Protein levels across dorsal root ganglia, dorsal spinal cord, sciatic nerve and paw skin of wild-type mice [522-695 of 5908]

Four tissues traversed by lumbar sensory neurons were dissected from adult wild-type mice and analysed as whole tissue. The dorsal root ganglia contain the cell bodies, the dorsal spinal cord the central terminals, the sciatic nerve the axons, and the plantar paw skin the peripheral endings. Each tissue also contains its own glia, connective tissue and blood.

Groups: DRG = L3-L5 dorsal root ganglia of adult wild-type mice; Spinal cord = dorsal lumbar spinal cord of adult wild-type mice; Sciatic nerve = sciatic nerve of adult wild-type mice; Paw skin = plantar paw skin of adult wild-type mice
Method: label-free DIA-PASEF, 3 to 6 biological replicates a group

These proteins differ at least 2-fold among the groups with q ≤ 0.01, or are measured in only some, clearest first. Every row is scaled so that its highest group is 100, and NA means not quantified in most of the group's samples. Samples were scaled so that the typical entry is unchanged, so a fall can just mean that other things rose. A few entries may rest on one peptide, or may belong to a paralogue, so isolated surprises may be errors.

{"symbol": "Ptpn23", "DRG": 15, "Spinal cord": 100, "Sciatic nerve": 33, "Paw skin": 12}
{"symbol": "Pip4k2a", "DRG": 50, "Spinal cord": 100, "Sciatic nerve": 67, "Paw skin": 8}
{"symbol": "Smndc1", "DRG": 8, "Spinal cord": 100, "Sciatic nerve": 11, "Paw skin": 16}
{"symbol": "Epb41l1", "DRG": 11, "Spinal cord": 100, "Sciatic nerve": 28, "Paw skin": 10}
{"symbol": "Fmod", "DRG": 3, "Spinal cord": 4, "Sciatic nerve": 42, "Paw skin": 100}
{"symbol": "Cep170", "DRG": 32, "Spinal cord": 100, "Sciatic nerve": 43, "Paw skin": 12}
{"symbol": "F2", "DRG": 28, "Spinal cord": 6, "Sciatic nerve": 100, "Paw skin": 42}
{"symbol": "Igsf8", "DRG": 14, "Spinal cord": 100, "Sciatic nerve": 19, "Paw skin": 9}
{"symbol": "Dusp14", "DRG": 6, "Spinal cord": 4, "Sciatic nerve": 26, "Paw skin": 100}
{"symbol": "Pald1", "DRG": 14, "Spinal cord": 10, "Sciatic nerve": 100, "Paw skin": 11}
{"symbol": "Iqsec1", "DRG": 30, "Spinal cord": 100, "Sciatic nerve": 32, "Paw skin": 10}
{"symbol": "Unc45a", "DRG": 38, "Spinal cord": 10, "Sciatic nerve": 40, "Paw skin": 100}
{"symbol": "Smc1a", "DRG": 20, "Spinal cord": 11, "Sciatic nerve": 18, "Paw skin": 100}
{"symbol": "Golga4", "DRG": 100, "Spinal cord": 27, "Sciatic nerve": 10, "Paw skin": 24}
{"symbol": "Chmp4b", "DRG": 7, "Spinal cord": 7, "Sciatic nerve": 15, "Paw skin": 100}
{"symbol": "Cbx6", "DRG": 10, "Spinal cord": 4, "Sciatic nerve": 100, "Paw skin": 2}
{"symbol": "Ppp1r3f", "DRG": 5, "Spinal cord": 100, "Sciatic nerve": "NA", "Paw skin": "NA"}
{"symbol": "Ptgis", "DRG": 19, "Spinal cord": 9, "Sciatic nerve": 100, "Paw skin": 58}
{"symbol": "Acsl6", "DRG": 29, "Spinal cord": 100, "Sciatic nerve": 12, "Paw skin": 31}
{"symbol": "Arhgdib", "DRG": 12, "Spinal cord": 6, "Sciatic nerve": 57, "Paw skin": 100}
{"symbol": "Antxr2", "DRG": 44, "Spinal cord": 10, "Sciatic nerve": 100, "Paw skin": 46}
{"symbol": "Ttr", "DRG": 22, "Spinal cord": 5, "Sciatic nerve": 100, "Paw skin": 39}
{"symbol": "Arap1", "DRG": 41, "Spinal cord": 10, "Sciatic nerve": 100, "Paw skin": 45}
{"symbol": "Ckmt1", "DRG": 35, "Spinal cord": 100, "Sciatic nerve": 9, "Paw skin": 42}
{"symbol": "Gria2", "DRG": 13, "Spinal cord": 100, "Sciatic nerve": 11, "Paw skin": 6}
{"symbol": "Tpm2", "DRG": 6, "Spinal cord": 1, "Sciatic nerve": 71, "Paw skin": 100}
{"symbol": "Ank2", "DRG": 18, "Spinal cord": 100, "Sciatic nerve": 26, "Paw skin": 12}
{"symbol": "Rab13/Rab3a/Rab3b/…", "DRG": 11, "Spinal cord": 100, "Sciatic nerve": 15, "Paw skin": 10}
{"symbol": "Nckipsd", "DRG": 27, "Spinal cord": 100, "Sciatic nerve": 41, "Paw skin": 12}
{"symbol": "Adh7", "DRG": "NA", "Spinal cord": "NA", "Sciatic nerve": 4, "Paw skin": 100}
{"symbol": "Fastkd2", "DRG": 6, "Spinal cord": 12, "Sciatic nerve": 100, "Paw skin": "NA"}
{"symbol": "Itgb3", "DRG": 100, "Spinal cord": 10, "Sciatic nerve": 64, "Paw skin": 14}
{"symbol": "Tnpo3", "DRG": 12, "Spinal cord": 14, "Sciatic nerve": 17, "Paw skin": 100}
{"symbol": "Eef1a2", "DRG": 100, "Spinal cord": 70, "Sciatic nerve": 27, "Paw skin": 6}
{"symbol": "Lima1", "DRG": 29, "Spinal cord": 11, "Sciatic nerve": 100, "Paw skin": 36}
{"symbol": "Dock1/Dock5", "DRG": 8, "Spinal cord": 17, "Sciatic nerve": 100, "Paw skin": 13}
{"symbol": "Sts", "DRG": 45, "Spinal cord": 8, "Sciatic nerve": 33, "Paw skin": 100}
{"symbol": "Pdxk", "DRG": 22, "Spinal cord": 100, "Sciatic nerve": 57, "Paw skin": 11}
{"symbol": "Ppp3r1", "DRG": 33, "Spinal cord": 100, "Sciatic nerve": 38, "Paw skin": 7}
{"symbol": "Tmx2", "DRG": 100, "Spinal cord": 83, "Sciatic nerve": 24, "Paw skin": 11}
{"symbol": "Enpp6", "DRG": 5, "Spinal cord": 100, "Sciatic nerve": 4, "Paw skin": 5}
{"symbol": "Bcam", "DRG": 36, "Spinal cord": 10, "Sciatic nerve": 100, "Paw skin": 16}
{"symbol": "Gad2", "DRG": 7, "Spinal cord": 100, "Sciatic nerve": 4, "Paw skin": 4}
{"symbol": "Serpina1b/Serpina1d/Serpina1e", "DRG": 12, "Spinal cord": 3, "Sciatic nerve": 62, "Paw skin": 100}
{"symbol": "Ephb6", "DRG": 11, "Spinal cord": 100, "Sciatic nerve": 7, "Paw skin": 6}
{"symbol": "Sncg", "DRG": 52, "Spinal cord": 36, "Sciatic nerve": 100, "Paw skin": 6}
{"symbol": "Pdlim5", "DRG": 13, "Spinal cord": 10, "Sciatic nerve": 75, "Paw skin": 100}
{"symbol": "Setd7", "DRG": 25, "Spinal cord": 100, "Sciatic nerve": 60, "Paw skin": 11}
{"symbol": "Atp6v1c1", "DRG": 31, "Spinal cord": 100, "Sciatic nerve": 37, "Paw skin": 11}
{"symbol": "Lyn", "DRG": 19, "Spinal cord": 11, "Sciatic nerve": 100, "Paw skin": 18}
{"symbol": "Pnpo", "DRG": 38, "Spinal cord": 100, "Sciatic nerve": 50, "Paw skin": 10}
{"symbol": "Palm2", "DRG": 22, "Spinal cord": 100, "Sciatic nerve": 41, "Paw skin": 10}
{"symbol": "Synm", "DRG": 69, "Spinal cord": 16, "Sciatic nerve": 100, "Paw skin": 10}
{"symbol": "Eif2ak4", "DRG": 17, "Spinal cord": 100, "Sciatic nerve": 5, "Paw skin": "NA"}
{"symbol": "Large1", "DRG": 100, "Spinal cord": "NA", "Sciatic nerve": 2, "Paw skin": "NA"}
{"symbol": "Hpx", "DRG": 25, "Spinal cord": 4, "Sciatic nerve": 100, "Paw skin": 53}
{"symbol": "Dnajc5", "DRG": 9, "Spinal cord": 100, "Sciatic nerve": 20, "Paw skin": 8}
{"symbol": "Tnks1bp1", "DRG": 64, "Spinal cord": 14, "Sciatic nerve": 97, "Paw skin": 100}
{"symbol": "Itih2", "DRG": 44, "Spinal cord": 6, "Sciatic nerve": 100, "Paw skin": 39}
{"symbol": "Dmxl1", "DRG": 12, "Spinal cord": 100, "Sciatic nerve": 9, "Paw skin": 58}
{"symbol": "Sestd1", "DRG": 35, "Spinal cord": 100, "Sciatic nerve": 44, "Paw skin": 9}
{"symbol": "Gcat", "DRG": 12, "Spinal cord": 33, "Sciatic nerve": 22, "Paw skin": 100}
{"symbol": "Ggct", "DRG": 9, "Spinal cord": 25, "Sciatic nerve": 27, "Paw skin": 100}
{"symbol": "Sorl1", "DRG": 100, "Spinal cord": 37, "Sciatic nerve": "NA", "Paw skin": 7}
{"symbol": "Armc1", "DRG": 34, "Spinal cord": 100, "Sciatic nerve": 21, "Paw skin": 12}
{"symbol": "Zeb2", "DRG": 100, "Spinal cord": 73, "Sciatic nerve": 98, "Paw skin": 9}
{"symbol": "Nek1", "DRG": 100, "Spinal cord": 15, "Sciatic nerve": 60, "Paw skin": 12}
{"symbol": "Sccpdh", "DRG": 39, "Spinal cord": 100, "Sciatic nerve": 29, "Paw skin": 11}
{"symbol": "Tf", "DRG": 29, "Spinal cord": 7, "Sciatic nerve": 100, "Paw skin": 51}
{"symbol": "Ampd2", "DRG": 46, "Spinal cord": 100, "Sciatic nerve": 43, "Paw skin": 12}
{"symbol": "Cmas", "DRG": 100, "Spinal cord": 49, "Sciatic nerve": 13, "Paw skin": 18}
{"symbol": "Poglut1", "DRG": 100, "Spinal cord": 32, "Sciatic nerve": 33, "Paw skin": 12}
{"symbol": "Rprd1b", "DRG": 17, "Spinal cord": 11, "Sciatic nerve": 16, "Paw skin": 100}
{"symbol": "Eps8l2", "DRG": 5, "Spinal cord": "NA", "Sciatic nerve": 5, "Paw skin": 100}
{"symbol": "Sv2c", "DRG": 6, "Spinal cord": 100, "Sciatic nerve": "NA", "Paw skin": "NA"}
{"symbol": "Madd", "DRG": 29, "Spinal cord": 78, "Sciatic nerve": 100, "Paw skin": 13}
{"symbol": "Dcun1d3", "DRG": 7, "Spinal cord": 100, "Sciatic nerve": 15, "Paw skin": "NA"}
{"symbol": "Plp1", "DRG": 30, "Spinal cord": 100, "Sciatic nerve": 27, "Paw skin": 7}
{"symbol": "Mfn2", "DRG": 64, "Spinal cord": 100, "Sciatic nerve": 24, "Paw skin": 11}
{"symbol": "Inpp4a", "DRG": 54, "Spinal cord": 100, "Sciatic nerve": 63, "Paw skin": 11}
{"symbol": "Parp4", "DRG": 29, "Spinal cord": 10, "Sciatic nerve": 25, "Paw skin": 100}
{"symbol": "Csnk1a1", "DRG": 17, "Spinal cord": 12, "Sciatic nerve": 13, "Paw skin": 100}
{"symbol": "Slc8a1", "DRG": 3, "Spinal cord": 100, "Sciatic nerve": "NA", "Paw skin": "NA"}
{"symbol": "Ndufs6", "DRG": 28, "Spinal cord": 100, "Sciatic nerve": 24, "Paw skin": 7}
{"symbol": "Gpx3", "DRG": 22, "Spinal cord": 7, "Sciatic nerve": 100, "Paw skin": 96}
{"symbol": "Stx1a", "DRG": 12, "Spinal cord": 100, "Sciatic nerve": 11, "Paw skin": 8}
{"symbol": "Tmod1", "DRG": 54, "Spinal cord": 24, "Sciatic nerve": 100, "Paw skin": 11}
{"symbol": "Padi2", "DRG": 15, "Spinal cord": 100, "Sciatic nerve": 24, "Paw skin": 7}
{"symbol": "Slc25a24", "DRG": 73, "Spinal cord": 12, "Sciatic nerve": 74, "Paw skin": 100}
{"symbol": "Phyhip/Phyhipl", "DRG": 21, "Spinal cord": 100, "Sciatic nerve": 40, "Paw skin": 6}
{"symbol": "Fgf2", "DRG": 100, "Spinal cord": 8, "Sciatic nerve": 61, "Paw skin": 14}
{"symbol": "Mrpl13", "DRG": 25, "Spinal cord": 24, "Sciatic nerve": 8, "Paw skin": 100}
{"symbol": "Slc44a1", "DRG": 68, "Spinal cord": 69, "Sciatic nerve": 100, "Paw skin": 10}
{"symbol": "Rpap1", "DRG": 10, "Spinal cord": 9, "Sciatic nerve": 100, "Paw skin": 30}
{"symbol": "Mrpl24", "DRG": 29, "Spinal cord": 25, "Sciatic nerve": 8, "Paw skin": 100}
{"symbol": "Tgm2", "DRG": 30, "Spinal cord": 11, "Sciatic nerve": 100, "Paw skin": 21}
{"symbol": "Cbl", "DRG": 12, "Spinal cord": 16, "Sciatic nerve": 12, "Paw skin": 100}
{"symbol": "Srrm1", "DRG": 10, "Spinal cord": 100, "Sciatic nerve": 60, "Paw skin": 26}
{"symbol": "Dffa", "DRG": 74, "Spinal cord": 20, "Sciatic nerve": 100, "Paw skin": 11}
{"symbol": "Srcin1", "DRG": 28, "Spinal cord": 100, "Sciatic nerve": 8, "Paw skin": 20}
{"symbol": "Smg1", "DRG": 24, "Spinal cord": 65, "Sciatic nerve": 9, "Paw skin": 100}
{"symbol": "Exoc2", "DRG": 15, "Spinal cord": 100, "Sciatic nerve": 15, "Paw skin": 17}
{"symbol": "Dclk1", "DRG": 90, "Spinal cord": 84, "Sciatic nerve": 100, "Paw skin": 11}
{"symbol": "Pacs2", "DRG": 48, "Spinal cord": 90, "Sciatic nerve": 100, "Paw skin": 10}
{"symbol": "Soga3", "DRG": 20, "Spinal cord": 100, "Sciatic nerve": 12, "Paw skin": "NA"}
{"symbol": "Ptma", "DRG": 29, "Spinal cord": 5, "Sciatic nerve": 25, "Paw skin": 100}
{"symbol": "Hmgn5", "DRG": 11, "Spinal cord": 5, "Sciatic nerve": 21, "Paw skin": 100}
{"symbol": "Card19", "DRG": 48, "Spinal cord": 11, "Sciatic nerve": 100, "Paw skin": 10}
{"symbol": "Rgs10", "DRG": 100, "Spinal cord": 64, "Sciatic nerve": 42, "Paw skin": 4}
{"symbol": "Mrps26", "DRG": 16, "Spinal cord": 14, "Sciatic nerve": 10, "Paw skin": 100}
{"symbol": "Ptbp3", "DRG": 40, "Spinal cord": 8, "Sciatic nerve": 21, "Paw skin": 100}
{"symbol": "Atpaf1", "DRG": 27, "Spinal cord": 100, "Sciatic nerve": 10, "Paw skin": 20}
{"symbol": "Scn1a", "DRG": 5, "Spinal cord": 100, "Sciatic nerve": "NA", "Paw skin": "NA"}
{"symbol": "Septin4", "DRG": 12, "Spinal cord": 100, "Sciatic nerve": 11, "Paw skin": 11}
{"symbol": "Akr1b1", "DRG": 16, "Spinal cord": 12, "Sciatic nerve": 100, "Paw skin": 19}
{"symbol": "Basp1", "DRG": 34, "Spinal cord": 100, "Sciatic nerve": 21, "Paw skin": 4}
{"symbol": "Thy1", "DRG": 20, "Spinal cord": 100, "Sciatic nerve": 13, "Paw skin": 9}
{"symbol": "Tns3", "DRG": 46, "Spinal cord": 16, "Sciatic nerve": 100, "Paw skin": 11}
{"symbol": "Rab4b", "DRG": 100, "Spinal cord": 88, "Sciatic nerve": 48, "Paw skin": 11}
{"symbol": "Pcbp3", "DRG": 100, "Spinal cord": 15, "Sciatic nerve": 8, "Paw skin": "NA"}
{"symbol": "Setdb1", "DRG": 7, "Spinal cord": 100, "Sciatic nerve": "NA", "Paw skin": "NA"}
{"symbol": "Cnn3", "DRG": 42, "Spinal cord": 36, "Sciatic nerve": 100, "Paw skin": 11}
{"symbol": "Iars1", "DRG": 100, "Spinal cord": 14, "Sciatic nerve": 13, "Paw skin": 22}
{"symbol": "Tln1", "DRG": 41, "Spinal cord": 14, "Sciatic nerve": 100, "Paw skin": 33}
{"symbol": "Sv2b", "DRG": 18, "Spinal cord": 100, "Sciatic nerve": 6, "Paw skin": "NA"}
{"symbol": "Ilk", "DRG": 61, "Spinal cord": 14, "Sciatic nerve": 100, "Paw skin": 41}
{"symbol": "Clasp1", "DRG": 35, "Spinal cord": 30, "Sciatic nerve": 100, "Paw skin": 14}
{"symbol": "Stat1", "DRG": 26, "Spinal cord": 100, "Sciatic nerve": 28, "Paw skin": 11}
{"symbol": "Nrip2", "DRG": 25, "Spinal cord": 100, "Sciatic nerve": 86, "Paw skin": 13}
{"symbol": "Rer1", "DRG": 100, "Spinal cord": 30, "Sciatic nerve": 14, "Paw skin": 46}
{"symbol": "Exosc9", "DRG": 49, "Spinal cord": 10, "Sciatic nerve": 100, "Paw skin": 49}
{"symbol": "Mybbp1a", "DRG": 25, "Spinal cord": 13, "Sciatic nerve": 16, "Paw skin": 100}
{"symbol": "Snx10", "DRG": 100, "Spinal cord": 45, "Sciatic nerve": 6, "Paw skin": "NA"}
{"symbol": "Mical1", "DRG": 71, "Spinal cord": 15, "Sciatic nerve": 100, "Paw skin": 32}
{"symbol": "Srrt", "DRG": 23, "Spinal cord": 13, "Sciatic nerve": 100, "Paw skin": 27}
{"symbol": "Ppm1f", "DRG": 46, "Spinal cord": 55, "Sciatic nerve": 100, "Paw skin": 12}
{"symbol": "Parva", "DRG": 56, "Spinal cord": 13, "Sciatic nerve": 100, "Paw skin": 36}
{"symbol": "Letmd1", "DRG": 100, "Spinal cord": 37, "Sciatic nerve": 17, "Paw skin": 9}
{"symbol": "Ddx21", "DRG": 21, "Spinal cord": 11, "Sciatic nerve": 24, "Paw skin": 100}
{"symbol": "Vti1b", "DRG": 31, "Spinal cord": 20, "Sciatic nerve": 100, "Paw skin": 12}
{"symbol": "Ablim1", "DRG": 14, "Spinal cord": 19, "Sciatic nerve": 100, "Paw skin": 22}
{"symbol": "Pgm2l1", "DRG": 90, "Spinal cord": 100, "Sciatic nerve": 49, "Paw skin": 12}
{"symbol": "Prepl", "DRG": 100, "Spinal cord": 78, "Sciatic nerve": 63, "Paw skin": 10}
{"symbol": "Scpep1", "DRG": 23, "Spinal cord": 12, "Sciatic nerve": 32, "Paw skin": 100}
{"symbol": "Samhd1", "DRG": 26, "Spinal cord": 10, "Sciatic nerve": 35, "Paw skin": 100}
{"symbol": "Abca9", "DRG": 78, "Spinal cord": 11, "Sciatic nerve": 100, "Paw skin": 34}
{"symbol": "Ppa2", "DRG": 22, "Spinal cord": 100, "Sciatic nerve": 22, "Paw skin": 11}
{"symbol": "Poglut3", "DRG": 79, "Spinal cord": 13, "Sciatic nerve": 100, "Paw skin": 46}
{"symbol": "Acy1", "DRG": 13, "Spinal cord": 100, "Sciatic nerve": 39, "Paw skin": 18}
{"symbol": "Tspan7", "DRG": 14, "Spinal cord": 100, "Sciatic nerve": 6, "Paw skin": "NA"}
{"symbol": "Dgkz", "DRG": 76, "Spinal cord": 100, "Sciatic nerve": 40, "Paw skin": 11}
{"symbol": "Rpl22l1", "DRG": 60, "Spinal cord": 34, "Sciatic nerve": 8, "Paw skin": 100}
{"symbol": "Myh11/Myh9", "DRG": 38, "Spinal cord": 12, "Sciatic nerve": 87, "Paw skin": 100}
{"symbol": "Eef1akmt1", "DRG": 100, "Spinal cord": 22, "Sciatic nerve": 9, "Paw skin": "NA"}
{"symbol": "Nudt3", "DRG": 22, "Spinal cord": 60, "Sciatic nerve": 100, "Paw skin": 11}
{"symbol": "Synj2bp", "DRG": 51, "Spinal cord": 100, "Sciatic nerve": 28, "Paw skin": 11}
{"symbol": "Rpl27a", "DRG": 61, "Spinal cord": 23, "Sciatic nerve": 12, "Paw skin": 100}
{"symbol": "Ehmt1", "DRG": 8, "Spinal cord": 4, "Sciatic nerve": "NA", "Paw skin": 100}
{"symbol": "Col4a2", "DRG": 100, "Spinal cord": 11, "Sciatic nerve": 84, "Paw skin": 11}
{"symbol": "Sms", "DRG": 37, "Spinal cord": 100, "Sciatic nerve": 39, "Paw skin": 10}
{"symbol": "Rpl37a", "DRG": 47, "Spinal cord": 20, "Sciatic nerve": 6, "Paw skin": 100}
{"symbol": "Pdia5", "DRG": 100, "Spinal cord": 8, "Sciatic nerve": 47, "Paw skin": 78}
{"symbol": "Abhd10", "DRG": 81, "Spinal cord": 100, "Sciatic nerve": 28, "Paw skin": 13}
{"symbol": "Abca8b", "DRG": 100, "Spinal cord": 11, "Sciatic nerve": 99, "Paw skin": 14}
{"symbol": "Dsp", "DRG": "NA", "Spinal cord": "NA", "Sciatic nerve": "<1", "Paw skin": 100}
{"symbol": "Arhgap24", "DRG": 39, "Spinal cord": 8, "Sciatic nerve": 100, "Paw skin": 41}
{"symbol": "Aldh18a1", "DRG": 100, "Spinal cord": 35, "Sciatic nerve": 13, "Paw skin": 84}
{"symbol": "Dbn1", "DRG": 77, "Spinal cord": 100, "Sciatic nerve": 66, "Paw skin": 11}
{"symbol": "Palld", "DRG": 29, "Spinal cord": 13, "Sciatic nerve": 87, "Paw skin": 100}
{"symbol": "Rnf214", "DRG": 49, "Spinal cord": 100, "Sciatic nerve": 59, "Paw skin": 9}
{"symbol": "Ccdc93", "DRG": 57, "Spinal cord": 100, "Sciatic nerve": 46, "Paw skin": 14}
{"symbol": "Gpc6", "DRG": 29, "Spinal cord": 11, "Sciatic nerve": 100, "Paw skin": "NA"}
{"symbol": "Abi2", "DRG": 39, "Spinal cord": 100, "Sciatic nerve": 44, "Paw skin": 10}
{"symbol": "Ddx17/Ddx5", "DRG": 31, "Spinal cord": 37, "Sciatic nerve": 13, "Paw skin": 100}